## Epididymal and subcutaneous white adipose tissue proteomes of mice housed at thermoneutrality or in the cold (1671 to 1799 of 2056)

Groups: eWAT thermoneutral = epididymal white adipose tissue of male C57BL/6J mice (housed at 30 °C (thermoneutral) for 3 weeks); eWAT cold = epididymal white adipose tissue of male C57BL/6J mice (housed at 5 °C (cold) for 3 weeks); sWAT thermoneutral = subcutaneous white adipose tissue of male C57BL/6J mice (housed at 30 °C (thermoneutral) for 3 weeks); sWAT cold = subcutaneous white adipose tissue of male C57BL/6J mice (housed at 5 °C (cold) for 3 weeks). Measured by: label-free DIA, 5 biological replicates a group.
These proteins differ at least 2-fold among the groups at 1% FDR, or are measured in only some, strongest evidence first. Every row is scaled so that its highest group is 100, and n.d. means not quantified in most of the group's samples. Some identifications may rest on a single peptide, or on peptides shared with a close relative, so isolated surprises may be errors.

| gene | eWAT thermoneutral | eWAT cold | sWAT thermoneutral | sWAT cold |
| --- | --- | --- | --- | --- |
| Cd44 | 59 | 50 | 100 | 64 |
| Ptger3 | 43 | 100 | 47 | 90 |
| Ncoa6 | n.d. | n.d. | 100 | 42 |
| Cggbp1 | 43 | 66 | 100 | 64 |
| Zwint | 68 | 100 | 47 | 79 |
| Ctsh | 66 | 42 | 100 | 63 |
| Slc7a6os | 39 | 89 | 68 | 100 |
| Senp7 | 44 | 40 | 100 | 69 |
| Pck1 | 46 | 62 | 44 | 100 |
| Plbd1 | 58 | 46 | 100 | 65 |
| Epb41l5 | 73 | 100 | 46 | 63 |
| Irag1 | 90 | 100 | 52 | 47 |
| Psip1 | 42 | 71 | 100 | 79 |
| Tpd52 | 27 | 50 | 100 | 83 |
| Plxna2/Plxna4 | 100 | 66 | 51 | 48 |
| Col2a1 | 48 | 39 | 100 | 83 |
| Mcm7 | 65 | 36 | 100 | 37 |
| Hpx | 64 | 43 | 100 | 75 |
| Srsf4 | 45 | 66 | 100 | 76 |
| Rbm34 | 46 | 100 | 46 | 36 |
| Rbm10 | 41 | 94 | 100 | 81 |
| Cspg4 | 48 | 85 | 87 | 100 |
| Sec14l4 | 98 | 57 | 40 | 100 |
| Abcb1a | 100 | 79 | 76 | 49 |
| Apof | 100 | 71 | 29 | 86 |
| Gtpbp3 | 66 | 87 | 46 | 100 |
| H2bc21 | 46 | 56 | 100 | 63 |
| Suz12 | 65 | 56 | 100 | 44 |
| Sh3pxd2b | 48 | 48 | 100 | 75 |
| Ttn | 31 | 29 | 100 | 59 |
| Fam98b | 44 | 74 | 100 | 83 |
| Dennd2c | 75 | 44 | 100 | 78 |
| Otub2 | 63 | 100 | 31 | 81 |
| Gja1 | 35 | 100 | 32 | 75 |
| Rnf146 | 57 | 36 | 100 | 72 |
| Gtf2f2 | 44 | 84 | 100 | 88 |
| Pag1 | 37 | 44 | 100 | 48 |
| Edem3 | 100 | 67 | 56 | 50 |
| Tie1 | 34 | 100 | 29 | 42 |
| Mtfr1 | n.d. | 42 | 39 | 100 |
| Rprd2 | 41 | 53 | 100 | 84 |
| Nelfe | 39 | 93 | 100 | 79 |
| Sms | 52 | 35 | 100 | 62 |
| Ankh | 40 | 38 | 78 | 100 |
| Pld3 | 84 | 47 | 100 | 62 |
| Lrrc47 | 48 | 94 | 87 | 100 |
| Plekhh1 | 35 | 42 | 76 | 100 |
| Art4 | 100 | 92 | 50 | 38 |
| Pls1/Lcp1/Pls3 | 60 | 45 | 100 | 49 |
| Rasip1 | 45 | 93 | 79 | 100 |
| Slc67a1 | 100 | 79 | 52 | 45 |
| Cisd2 | 48 | 76 | 78 | 100 |
| Slc4a2 | 100 | 86 | 72 | 42 |
| Ppp2r5b | 50 | 100 | 59 | 99 |
| Gpatch8 | 42 | 54 | 100 | 61 |
| Tmod2 | 60 | 48 | 100 | 82 |
| Cyth4 | 45 | n.d. | 100 | 54 |
| Tafazzin | 48 | 79 | 46 | 100 |
| S100a1 | 71 | 100 | 45 | 97 |
| Lsm4 | 42 | 78 | 100 | 80 |
| Fcgr1 | 43 | n.d. | 100 | 68 |
| Gtf2b | 47 | 61 | 100 | 73 |
| Stpg1 | 39 | 43 | 100 | 85 |
| Wdr35 | 100 | n.d. | 41 | n.d. |
| Ushbp1 | 69 | 100 | 47 | 81 |
| Znf316 | n.d. | n.d. | 41 | 100 |
| Mrpl20 | n.d. | 59 | 37 | 100 |
| Nsun4 | 49 | 76 | 49 | 100 |
| Sdsl | 73 | 92 | 49 | 100 |
| Rab27a | 77 | 69 | 100 | 49 |
| Max | 44 | 81 | 100 | 64 |
| Pnkp | 43 | 75 | 100 | 73 |
| Rtf1 | 42 | 58 | 100 | 78 |
| Kirrel3 | 29 | 56 | n.d. | 100 |
| Zfr | 40 | 95 | 100 | 94 |
| Skint1 | n.d. | 100 | 70 | 40 |
| Erlin2/Erlin1 | 100 | 66 | 71 | 49 |
| Rpl31 | 49 | 84 | 76 | 100 |
| Meox2 | 72 | 40 | 100 | 51 |
| Ddx17/Ddx5 | 44 | 88 | 100 | 91 |
| P3h3 | 44 | 35 | 100 | 79 |
| Perm1 | n.d. | n.d. | 40 | 100 |
| Ankrd10 | 34 | n.d. | 72 | 100 |
| Itga2 | 46 | 51 | 100 | 63 |
| Reep1 | 100 | 88 | 41 | 32 |
| Dock5/Dock1 | 53 | 100 | 32 | n.d. |
| Rhd | 78 | 100 | 39 | 50 |
| Ssb | 44 | 67 | 100 | 82 |
| Mertk | 100 | 56 | 62 | 49 |
| Crtc3 | 100 | 64 | 80 | 47 |
| Apoh | 95 | 47 | 100 | 55 |
| Dab2 | 78 | 45 | 100 | 83 |
| Dgkq | 64 | n.d. | 45 | 100 |
| Dnajc9 | 47 | 50 | 100 | 54 |
| Mst1r | 100 | 51 | 48 | n.d. |
| Serpina3c | 100 | 56 | 68 | 44 |
| Ccdc93 | 45 | 87 | 100 | 86 |
| Fbln1 | 100 | 78 | 59 | 44 |
| Bmal1 | 62 | 100 | 44 | 38 |
| Phkg2 | 100 | 47 | 49 | 56 |
| Ecm2 | 65 | 46 | 100 | 65 |
| Cpe | 100 | 50 | 46 | 42 |
| Srpk1 | 47 | 53 | 100 | 90 |
| Znf8 | n.d. | 37 | 100 | n.d. |
| Thrap3 | 40 | 56 | 100 | 89 |
| Tmem209 | 100 | 76 | 80 | 44 |
| Dtna | 100 | 82 | 61 | 41 |
| Pabpn1 | 41 | 82 | 100 | 77 |
| Ntm | 57 | 47 | 100 | 88 |
| Gas6 | 65 | 49 | 100 | 68 |
| Znf512 | 39 | 69 | 100 | 75 |
| Mreg | 36 | 51 | 100 | 77 |
| Apob | 88 | 61 | 100 | 48 |
| Mea1 | 38 | 33 | 77 | 100 |
| Iglc2/Iglc3 | 67 | 36 | 100 | 50 |
| Gmip | 37 | 100 | 93 | 55 |
| Myef2 | 38 | 91 | 100 | 100 |
| Snrpa | 38 | 71 | 100 | 96 |
| Fam114a2 | 47 | 96 | 89 | 100 |
| Amotl2 | 100 | 37 | 57 | 39 |
| Rbp1 | 100 | 82 | 56 | 45 |
| Gpc1 | 100 | 40 | 85 | 89 |
| Gpr108 | 66 | 100 | 45 | 81 |
| Trpm5 | 46 | 62 | 36 | 100 |
| Lbh | 38 | 49 | 100 | 56 |
| Fn3k | 55 | 96 | 42 | 100 |
| Xrn2 | 49 | 80 | 100 | 90 |
| Ang | 41 | 56 | 100 | 82 |
| Irgm2 | 54 | 48 | 100 | 51 |